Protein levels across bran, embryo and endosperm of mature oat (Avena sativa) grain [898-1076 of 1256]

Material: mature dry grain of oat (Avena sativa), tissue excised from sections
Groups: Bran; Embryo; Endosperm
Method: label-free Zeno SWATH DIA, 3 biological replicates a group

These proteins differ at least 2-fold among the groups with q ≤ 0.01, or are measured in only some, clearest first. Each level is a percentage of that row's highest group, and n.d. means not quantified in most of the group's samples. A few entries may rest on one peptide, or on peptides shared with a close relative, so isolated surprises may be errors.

Alpha-glucan water dikinase, chloroplastic (R1) from Citrus reticulata: Bran = 40, Embryo = 100, Endosperm = 37; E3 ubiquitin-protein ligase RGLG2 (RGLG2) from Arabidopsis thaliana: Bran = 100, Embryo = 38, Endosperm = 70; Exopolygalacturonase (plaa2) from Platanus acerifolia: Bran = 63, Embryo = 100, Endosperm = 43; U2 small nuclear ribonucleoprotein B'' (Os03g0298800) from Arabidopsis thaliana: Bran = 42, Embryo = 100, Endosperm = 46; Protein farnesyltransferase subunit beta (FTB) from Pisum sativum: Bran = 100, Embryo = 32, Endosperm = n.d.; NADH-ubiquinone oxidoreductase chain 6 (ND6) from Triticum aestivum: Bran = 32, Embryo = 100, Endosperm = n.d.; N-carbamoylputrescine amidase (CPA) from Oryza sativa: Bran = 87, Embryo = 100, Endosperm = 35; Adenylate kinase 3 (ADK-A) from Oryza sativa: Bran = 97, Embryo = 100, Endosperm = 47; Chaperonin 60 subunit beta 1, chloroplastic (CPN60B1) from Arabidopsis thaliana: Bran = 48, Embryo = 47, Endosperm = 100; S-formylglutathione hydrolase (SFGH) from Arabidopsis thaliana: Bran = 58, Embryo = 100, Endosperm = 34; Bifunctional 3-dehydroquinate dehydratase/shikimate dehydrogenase, chloroplastic (EMB3004) from Arabidopsis thaliana: Bran = 72, Embryo = 43, Endosperm = 100; Nuclear-pore anchor (NUA) from Arabidopsis thaliana: Bran = 42, Embryo = 100, Endosperm = 40; 5-methyltetrahydropteroyltriglutamate--homocysteine methyltransferase 1 (Os12g0623900) from Oryza sativa: Bran = 46, Embryo = 100, Endosperm = 42; Homogentisate 1,2-dioxygenase (HGO) from Oryza sativa: Bran = 100, Embryo = 98, Endosperm = 42; Gamma carbonic anhydrase 2, mitochondrial (GAMMACA2) from Arabidopsis thaliana: Bran = 57, Embryo = 100, Endosperm = 31; Nucleoside diphosphate kinase 1 (NDPK1) from Saccharum officinarum: Bran = 52, Embryo = 43, Endosperm = 100; NADH dehydrogenase [ubiquinone] flavoprotein 1, mitochondrial (At5g08530) from Arabidopsis thaliana: Bran = 57, Embryo = 100, Endosperm = 35; Mitogen-activated protein kinase 3 (MPK3) from Oryza sativa: Bran = 30, Embryo = 100, Endosperm = 34; Tubulin beta-1 chain (TUBB1) from Triticum aestivum: Bran = 39, Embryo = 100, Endosperm = 88.
Mitochondrial import receptor subunit TOM7-1 (TOM7-1) from Solanum tuberosum: Bran = 28, Embryo = 100, Endosperm = n.d.; Chromatin remodeling protein EBS (EBS) from Arabidopsis thaliana: Bran = 34, Embryo = 100, Endosperm = n.d.; uncharacterized (AVESA.00001b.r3.1Dg0001915): Bran = 46, Embryo = 100, Endosperm = n.d.; Ubiquitin-like domain-containing CTD phosphatase (At4g06599) from Arabidopsis thaliana: Bran = 34, Embryo = 100, Endosperm = 33; uncharacterized (AVESA.00001b.r3.5Cg0002372): Bran = 47, Embryo = 100, Endosperm = n.d.; Prohibitin-3, mitochondrial (PHB3) from Arabidopsis thaliana: Bran = 69, Embryo = 100, Endosperm = 43; 3-isopropylmalate dehydratase large subunit, chloroplastic (IIL1) from Arabidopsis thaliana: Bran = 79, Embryo = 43, Endosperm = 100; Triosephosphate isomerase, cytosolic (TPIS) from Coptis japonica: Bran = n.d., Embryo = 26, Endosperm = 100; rDNA transcriptional regulator pol5 (pol5) from Schizosaccharomyces pombe: Bran = 43, Embryo = 100, Endosperm = n.d.; Guanine nucleotide-binding protein-like NSN1 (NSN1) from Arabidopsis thaliana: Bran = 40, Embryo = 100, Endosperm = n.d.; Protein IN2-1 homolog B (GSTZ5) from Oryza sativa: Bran = 100, Embryo = 45, Endosperm = 79; Ribulose-phosphate 3-epimerase, cytoplasmic isoform (Os09g0505700) from Oryza sativa: Bran = 52, Embryo = 100, Endosperm = 37; NADPH--cytochrome P450 reductase 1 (CPR1) from Oryza sativa: Bran = 83, Embryo = 41, Endosperm = 100; Zinc finger CCCH domain-containing protein 11 (Os01g0834700) from Oryza sativa: Bran = 48, Embryo = 100, Endosperm = 40; Serine/arginine-rich splicing factor SR30 (SR30) from Arabidopsis thaliana: Bran = 57, Embryo = 100, Endosperm = 44; Serine/threonine-protein phosphatase BSL1 homolog (BSL1) from Oryza sativa: Bran = 81, Embryo = 40, Endosperm = 100; RNA polymerase II transcriptional coactivator KELP (KELP) from Arabidopsis thaliana: Bran = 44, Embryo = 100, Endosperm = 41; Serine carboxypeptidase-like 51 (SCPL51) from Arabidopsis thaliana: Bran = 100, Embryo = 34, Endosperm = 49; Phenylacetaldehyde reductase (PAR) from Rosa hybrid: Bran = 55, Embryo = 42, Endosperm = 100.
Probable chromatin-remodeling complex ATPase chain (Os01g0367900) from Oryza sativa: Bran = 44, Embryo = 100, Endosperm = 36; Heterogeneous nuclear ribonucleoprotein 1 (RNP1) from Arabidopsis thaliana: Bran = 48, Embryo = 100, Endosperm = 43; uncharacterized (AVESA.00001b.r3.5Cg0000099): Bran = 57, Embryo = 38, Endosperm = 100; Probable serine/threonine-protein kinase BSK3 (BSK3) from Oryza sativa: Bran = 28, Embryo = 57, Endosperm = 100; Haloacid dehalogenase-like hydrolase domain-containing protein Sgpp (SGPP) from Arabidopsis thaliana: Bran = 55, Embryo = 37, Endosperm = 100; Chaperonin CPN60-1, mitochondrial (CPN60I) from Zea mays: Bran = 54, Embryo = 100, Endosperm = 44; Signal recognition particle receptor subunit alpha (srpra) from Dictyostelium discoideum: Bran = 73, Embryo = 38, Endosperm = 100; Flowering time control protein FCA (FCA) from Oryza sativa: Bran = 41, Embryo = 100, Endosperm = 34; AP-4 complex subunit mu (AP4M) from Arabidopsis thaliana: Bran = 91, Embryo = 43, Endosperm = 100; Protein disulfide isomerase-like 2-3 (PDIL2-3) from Oryza sativa: Bran = 86, Embryo = 43, Endosperm = 100; AP-4 complex subunit epsilon (At1g31730) from Arabidopsis thaliana: Bran = 86, Embryo = 46, Endosperm = 100; Polyadenylate-binding protein RBP45 (RBP45) from Nicotiana plumbaginifolia: Bran = 33, Embryo = 100, Endosperm = 35; Vacuolar protein sorting-associated protein 29 (VPS29) from Arabidopsis thaliana: Bran = 74, Embryo = 41, Endosperm = 100; THO complex subunit 4A (ALY1) from Arabidopsis thaliana: Bran = 44, Embryo = 100, Endosperm = 29; DEAD-box ATP-dependent RNA helicase 40 (RH40) from Arabidopsis thaliana: Bran = 62, Embryo = 100, Endosperm = 28; ABC transporter C family member 2 (ABCC2) from Arabidopsis thaliana: Bran = 43, Embryo = 100, Endosperm = 49; Guanylate-binding protein 4 (Gbp4) from Mus musculus: Bran = 42, Embryo = 100, Endosperm = 33; Vacuolar protein sorting-associated protein 26A (VPS26A) from Arabidopsis thaliana: Bran = 92, Embryo = 46, Endosperm = 100; Basic transcription factor 3 (BTF3) from Arabidopsis thaliana: Bran = 55, Embryo = 100, Endosperm = 38.
Ubiquitin-fold modifier-conjugating enzyme 1 (OsI_33008) from Oryza sativa: Bran = 72, Embryo = 40, Endosperm = 100; Protein-L-isoaspartate O-methyltransferase (PCM) from Triticum aestivum: Bran = 41, Embryo = 100, Endosperm = 40; Glutathione S-transferase 3 (GST3) from Zea mays: Bran = 81, Embryo = 100, Endosperm = 39; Protein SUPPRESSOR OF K(+) TRANSPORT GROWTH DEFECT 1 (SKD1) from Arabidopsis thaliana: Bran = 67, Embryo = 45, Endosperm = 100; Dolichyl-diphosphooligosaccharide--protein glycosyltransferase subunit DAD1 (DAD1/DAD2) from Hordeum vulgare: Bran = 60, Embryo = 100, Endosperm = 30; ATP-citrate synthase alpha chain protein 2 (ACLA-2) from Oryza sativa: Bran = 85, Embryo = 100, Endosperm = 33; Single-stranded DNA-binding protein WHY2, mitochondrial (WHY2) from Arabidopsis thaliana: Bran = 35, Embryo = 100, Endosperm = 38; Importin-5 (Ipo5) from Mus musculus: Bran = 63, Embryo = 46, Endosperm = 100; Ribosomal L1 domain-containing protein 1 (Rsl1d1) from Mus musculus: Bran = 30, Embryo = 100, Endosperm = n.d.; uncharacterized (AVESA.00001b.r3.7Ag0001018): Bran = 71, Embryo = 36, Endosperm = 100; Glyceraldehyde-3-phosphate dehydrogenase 2, cytosolic (GAPC2) from Oryza sativa: Bran = 57, Embryo = 47, Endosperm = 100; Nuclear pore complex protein NUP88 (NUP88) from Arabidopsis thaliana: Bran = n.d., Embryo = 100, Endosperm = 33; Alanine--glyoxylate aminotransferase 2 homolog 1, mitochondrial (AGT2) from Arabidopsis thaliana: Bran = 100, Embryo = 47, Endosperm = 64; Protein TIC 40, chloroplastic (TIC40) from Pisum sativum: Bran = 49, Embryo = 33, Endosperm = 100; Tubulin-folding cofactor A (TFCA) from Arabidopsis thaliana: Bran = 42, Embryo = 100, Endosperm = 64; Actin-7 (ACT7) from Oryza sativa: Bran = 85, Embryo = 46, Endosperm = 100; Ubiquitin-conjugating enzyme E2 7 (UBC7) from Arabidopsis thaliana: Bran = 38, Embryo = 40, Endosperm = 100; uncharacterized (AVESA.00001b.r3.3Cg0002191): Bran = 48, Embryo = 100, Endosperm = n.d.; WD-40 repeat-containing protein MSI4 (MSI4) from Arabidopsis thaliana: Bran = 56, Embryo = 100, Endosperm = 40.
Gamma-glutamyl hydrolase 1 (GGH1) from Arabidopsis thaliana: Bran = 100, Embryo = 32, Endosperm = 73; Probable NADH dehydrogenase [ubiquinone] 1 alpha subcomplex subunit 12 (At3g03100) from Arabidopsis thaliana: Bran = 35, Embryo = 100, Endosperm = n.d.; Enolase 1, chloroplastic (ENO1) from Arabidopsis thaliana: Bran = 59, Embryo = 43, Endosperm = 100; ATP synthase subunit alpha, chloroplastic (atpA) from Agrostis stolonifera: Bran = 70, Embryo = 100, Endosperm = 43; Probable phosphoribosylformylglycinamidine synthase, chloroplastic/mitochondrial (At1g74260) from Arabidopsis thaliana: Bran = 75, Embryo = 46, Endosperm = 100; Putative L-cysteine desulfhydrase 1 (Os01g0290100) from Oryza sativa: Bran = 37, Embryo = 100, Endosperm = 54; Sister-chromatid cohesion protein 3 (SCC3) from Arabidopsis thaliana: Bran = 28, Embryo = 100, Endosperm = 34; Probable 2-oxoglutarate-dependent dioxygenase AOP1 (AOP1) from Arabidopsis thaliana: Bran = 34, Embryo = n.d., Endosperm = 100; Chaperone protein ClpB1 (CLPB1) from Oryza sativa: Bran = 47, Embryo = 100, Endosperm = 48; GDSL esterase/lipase ACHE (ACHE) from Zea mays: Bran = 100, Embryo = 81, Endosperm = 30; Actin-related protein 7 (ARP7) from Oryza sativa: Bran = 38, Embryo = 100, Endosperm = 85; Ubiquitin-conjugating enzyme E2-23 kDa (UBC4) from Triticum aestivum: Bran = 30, Embryo = 100, Endosperm = n.d.; Syntaxin-132 (SYP132) from Arabidopsis thaliana: Bran = 50, Embryo = 30, Endosperm = 100; Glucose-6-phosphate/phosphate translocator 2, chloroplastic (GPT2) from Arabidopsis thaliana: Bran = 49, Embryo = 45, Endosperm = 100; Peroxygenase (PXG) from Lilium longiflorum: Bran = 100, Embryo = 42, Endosperm = 85; WD repeat-containing protein 55 (WDR55) from Arabidopsis thaliana: Bran = 28, Embryo = 100, Endosperm = n.d.; Prohibitin-1, mitochondrial (PHB1) from Arabidopsis thaliana: Bran = 65, Embryo = 100, Endosperm = 41; DEAD-box ATP-dependent RNA helicase 5 (Os07g0301200) from Oryza sativa: Bran = 39, Embryo = 100, Endosperm = n.d.; Plant UBX domain-containing protein 2 (PUX2) from Arabidopsis thaliana: Bran = 33, Embryo = 55, Endosperm = 100.
Tubulin alpha-1 chain (TUBA1) from Hordeum vulgare: Bran = 49, Embryo = 95, Endosperm = 100; Thymidylate kinase (ZEU1) from Arabidopsis thaliana: Bran = 56, Embryo = 41, Endosperm = 100; 2-hydroxyacyl-CoA lyase (Os01g0505400) from Oryza sativa: Bran = 77, Embryo = 100, Endosperm = 37; Probable protein arginine N-methyltransferase 3 (PRMT3) from Oryza sativa: Bran = 31, Embryo = 100, Endosperm = n.d.; uncharacterized (AVESA.00001b.r3.3Ag0001752): Bran = 36, Embryo = n.d., Endosperm = 100; 2-oxoisovalerate dehydrogenase subunit alpha 1, mitochondrial (At1g21400) from Arabidopsis thaliana: Bran = 100, Embryo = 28, Endosperm = n.d.; Histidine-containing phosphotransfer protein 2 (AHP2) from Oryza sativa: Bran = 37, Embryo = 55, Endosperm = 100; Transcription factor PCF2 (PCF2) from Oryza sativa: Bran = 35, Embryo = 100, Endosperm = n.d.; Phosphoethanolamine N-methyltransferase 2 (NMT2) from Arabidopsis thaliana: Bran = 68, Embryo = 39, Endosperm = 100; Probable mannose-1-phosphate guanylyltransferase 1 (Os03g0268400) from Oryza sativa: Bran = 73, Embryo = 39, Endosperm = 100; Cytochrome b5 (Os05g0108800) from Oryza sativa: Bran = 65, Embryo = 43, Endosperm = 100; NADPH-dependent aldehyde reductase-like protein, chloroplastic (At3g03980) from Arabidopsis thaliana: Bran = 77, Embryo = 42, Endosperm = 100; Eukaryotic translation initiation factor 5A-1 (IF5A1) from Solanum lycopersicum: Bran = 48, Embryo = 50, Endosperm = 100; Co-chaperone protein p23-1 (P23-1) from Brassica napus: Bran = 70, Embryo = 48, Endosperm = 100; Coatomer subunit gamma-1 (Os03g0227000) from Oryza sativa: Bran = 84, Embryo = 43, Endosperm = 100; UBP1-associated protein 2B (UBA2B) from Arabidopsis thaliana: Bran = 49, Embryo = 100, Endosperm = 34; Probable LL-diaminopimelate aminotransferase, chloroplastic (AGD2) from Oryza sativa: Bran = 86, Embryo = 49, Endosperm = 100; Chaperone protein dnaJ 15 (ATJ15) from Arabidopsis thaliana: Bran = 31, Embryo = 100, Endosperm = n.d.; Dihydrolipoyl dehydrogenase, mitochondrial (LPD) from Pisum sativum: Bran = 81, Embryo = 100, Endosperm = 42.
mRNA-decapping enzyme-like protein (At1g08370) from Arabidopsis thaliana: Bran = 68, Embryo = 32, Endosperm = 100; Phosphomannomutase (PMM) from Triticum aestivum: Bran = 68, Embryo = 43, Endosperm = 100; Probable aldehyde oxidase 2 (Os03g0790900) from Oryza sativa: Bran = 100, Embryo = 48, Endosperm = 43; Cullin-1 (CUL1) from Oryza sativa: Bran = 56, Embryo = 46, Endosperm = 100; Protein CWC15 homolog A (cwc15-a) from Xenopus laevis: Bran = 32, Embryo = 100, Endosperm = n.d.; Probable acyl-CoA dehydrogenase IBR3 (IBR3) from Arabidopsis thaliana: Bran = 76, Embryo = 100, Endosperm = 39; Macrophage migration inhibitory factor homolog (MIFH) from Trichuris trichiura: Bran = 37, Embryo = 100, Endosperm = 84; Phosphopantothenoylcysteine decarboxylase (HAL3) from Oryza sativa: Bran = 100, Embryo = 37, Endosperm = 95; piRNA biogenesis protein EXD1 (Exd1) from Mus musculus: Bran = 49, Embryo = 47, Endosperm = 100; Cysteine synthase, chloroplastic/chromoplastic (CYSKP) from Solanum tuberosum: Bran = 70, Embryo = 100, Endosperm = 40; Desiccation-related protein At2g46140 (At2g46140) from Arabidopsis thaliana: Bran = 39, Embryo = 100, Endosperm = 36; Acyl transferase 9 (AT9) from Oryza sativa: Bran = 73, Embryo = 45, Endosperm = 100; U2 small nuclear ribonucleoprotein A' (U2A') from Arabidopsis thaliana: Bran = 66, Embryo = 100, Endosperm = 33; Histone-lysine N-methyltransferase, H3 lysine-9 specific SUVH1 (SUVH1) from Nicotiana tabacum: Bran = 62, Embryo = 100, Endosperm = 32; NADH dehydrogenase [ubiquinone] flavoprotein 2, mitochondrial (At4g02580) from Arabidopsis thaliana: Bran = 62, Embryo = 100, Endosperm = 38; L-threonate dehydrogenase (ltnD) from Cupriavidus necator: Bran = 100, Embryo = 44, Endosperm = 71; Heavy metal-associated isoprenylated plant protein 7 (HIPP07) from Arabidopsis thaliana: Bran = 71, Embryo = 33, Endosperm = 100; Chloroplastic import inner membrane translocase subunit HP30-2 (HP30-2) from Arabidopsis thaliana: Bran = 41, Embryo = 100, Endosperm = n.d.; Malate dehydrogenase, chloroplastic (At3g47520) from Arabidopsis thaliana: Bran = 76, Embryo = 47, Endosperm = 100.
Protein transport protein SEC23 (SEC23): Bran = 73, Embryo = 49, Endosperm = 100; Protein TPR3 (TPR3) from Oryza sativa: Bran = 75, Embryo = 100, Endosperm = 40; Nuclear pore complex protein GP210 (GB210) from Arabidopsis thaliana: Bran = 60, Embryo = 100, Endosperm = 44; uncharacterized (AVESA.00001b.r3.3Ag0001372): Bran = 37, Embryo = 100, Endosperm = n.d.; UMP-CMP kinase 1 (Os06g0109600) from Oryza sativa: Bran = 100, Embryo = 72, Endosperm = 30; Heat shock protein 81-1 (HSP81-1) from Oryza sativa: Bran = 49, Embryo = 87, Endosperm = 100; Oryzain alpha chain (Os04g0650000) from Oryza sativa: Bran = 100, Embryo = 36, Endosperm = n.d.; UDP-D-apiose/UDP-D-xylose synthase (Os01g0969100) from Oryza sativa: Bran = 66, Embryo = 43, Endosperm = 100; Probable lactoylglutathione lyase, chloroplastic (At1g67280) from Arabidopsis thaliana: Bran = 82, Embryo = 49, Endosperm = 100; 2,3-dimethylmalate lyase (Dml) from Eubacterium barkeri: Bran = 79, Embryo = 49, Endosperm = 100; Probable allantoate deiminase (AAH) from Oryza sativa: Bran = 74, Embryo = 37, Endosperm = 100; Serine/threonine-protein kinase SAPK8 (SAPK8) from Oryza sativa: Bran = 70, Embryo = 39, Endosperm = 100; F-actin-capping protein subunit alpha (At3g05520) from Arabidopsis thaliana: Bran = 40, Embryo = 100, Endosperm = n.d.; Aminopeptidase M1-A (Os02g0218200) from Oryza sativa: Bran = 71, Embryo = 100, Endosperm = 50; Actin-related protein 4 (ARP4) from Oryza sativa: Bran = 46, Embryo = 100, Endosperm = 63; Uncharacterized WD repeat-containing protein C17D11.16 (SPBC1711.16) from Schizosaccharomyces pombe: Bran = 47, Embryo = 100, Endosperm = n.d.; Plasma membrane ATPase (ha1) from Triticum aestivum: Bran = 98, Embryo = 38, Endosperm = 100; 110 kDa U5 small nuclear ribonucleoprotein component CLO (CLO) from Arabidopsis thaliana: Bran = 45, Embryo = 100, Endosperm = 59; Histidinol dehydrogenase, chloroplastic (HDH) from Oryza sativa: Bran = 98, Embryo = 46, Endosperm = 100.
Proline--tRNA ligase, cytoplasmic (At3g62120) from Arabidopsis thaliana: Bran = 80, Embryo = 48, Endosperm = 100; UDP-glucuronic acid decarboxylase 1 (UXS1) from Arabidopsis thaliana: Bran = 100, Embryo = 38, Endosperm = 36; Ornithine carbamoyltransferase, chloroplastic (ARGF) from Pisum sativum: Bran = 57, Embryo = 49, Endosperm = 100; 14-3-3-like protein GF14-C (GF14C) from Oryza sativa: Bran = 47, Embryo = 100, Endosperm = 47; Protein MOTHER of FT and TFL1 homolog 2 (MFT2) from Oryza sativa: Bran = 43, Embryo = 100, Endosperm = 39; Protein MAO HUZI 4, chloroplastic (MHZ4) from Oryza sativa: Bran = 66, Embryo = 32, Endosperm = 100; DExH-box ATP-dependent RNA helicase DExH12 (BRR2A) from Arabidopsis thaliana: Bran = 51, Embryo = 100, Endosperm = 47; N-terminal acetyltransferase A complex catalytic subunit NAA10 (NAA10) from Arabidopsis thaliana: Bran = 44, Embryo = 100, Endosperm = 36; Probable calcium-binding protein CML21 (CML21) from Arabidopsis thaliana: Bran = 100, Embryo = 36, Endosperm = 77; Chaperone protein dnaJ GFA2, mitochondrial (GFA2) from Arabidopsis thaliana: Bran = 41, Embryo = 100, Endosperm = n.d.; uncharacterized (AVESA.00001b.r3.1Cg0000677): Bran = 100, Embryo = 35, Endosperm = 67; Glucose-6-phosphate 1-dehydrogenase, cytoplasmic isoform (G6PDH) from Solanum tuberosum: Bran = 67, Embryo = 100, Endosperm = 43; COBRA-like protein 7 (COBL7) from Arabidopsis thaliana: Bran = 53, Embryo = 33, Endosperm = 100; Leucine--tRNA ligase, cytoplasmic (At1g09620) from Arabidopsis thaliana: Bran = 71, Embryo = 49, Endosperm = 100; IAA-amino acid hydrolase ILR1-like 1 (ILL1) from Oryza sativa: Bran = 100, Embryo = 38, Endosperm = 59; Phosphoribosylglycinamide formyltransferase, chloroplastic (PUR3) from Vigna unguiculata: Bran = 76, Embryo = 35, Endosperm = 100; UPF0613 protein PB24D3.06c (SPAPB24D3.06c) from Schizosaccharomyces pombe: Bran = 81, Embryo = 34, Endosperm = 100; Ubiquitin carboxyl-terminal hydrolase MINDY-1 (Mindy1) from Mus musculus: Bran = 87, Embryo = 34, Endosperm = 100; uncharacterized (AVESA.00001b.r3.7Dg0002595): Bran = 69, Embryo = 39, Endosperm = 100.
ATP synthase subunit beta, mitochondrial (ATPB) from Zea mays: Bran = 72, Embryo = 100, Endosperm = 40; NifU-like protein 4, mitochondrial (NIFU4) from Arabidopsis thaliana: Bran = 71, Embryo = 100, Endosperm = 35; BOS complex subunit TMEM147 (tmem147) from Xenopus laevis: Bran = 39, Embryo = 100, Endosperm = n.d.; Probable protein phosphatase 2C 45 (Os04g0659500) from Oryza sativa: Bran = 49, Embryo = 100, Endosperm = 42; Cell division cycle 5-like protein (CDC5) from Arabidopsis thaliana: Bran = 65, Embryo = 100, Endosperm = 39; AP-1 complex subunit gamma-2 (At1g60070) from Arabidopsis thaliana: Bran = 79, Embryo = 48, Endosperm = 100; Splicing factor U2af small subunit B (U2AF35B) from Oryza sativa: Bran = 56, Embryo = 100, Endosperm = 49; H/ACA ribonucleoprotein complex subunit 2-like protein (At5g08180) from Arabidopsis thaliana: Bran = 53, Embryo = 100, Endosperm = 43.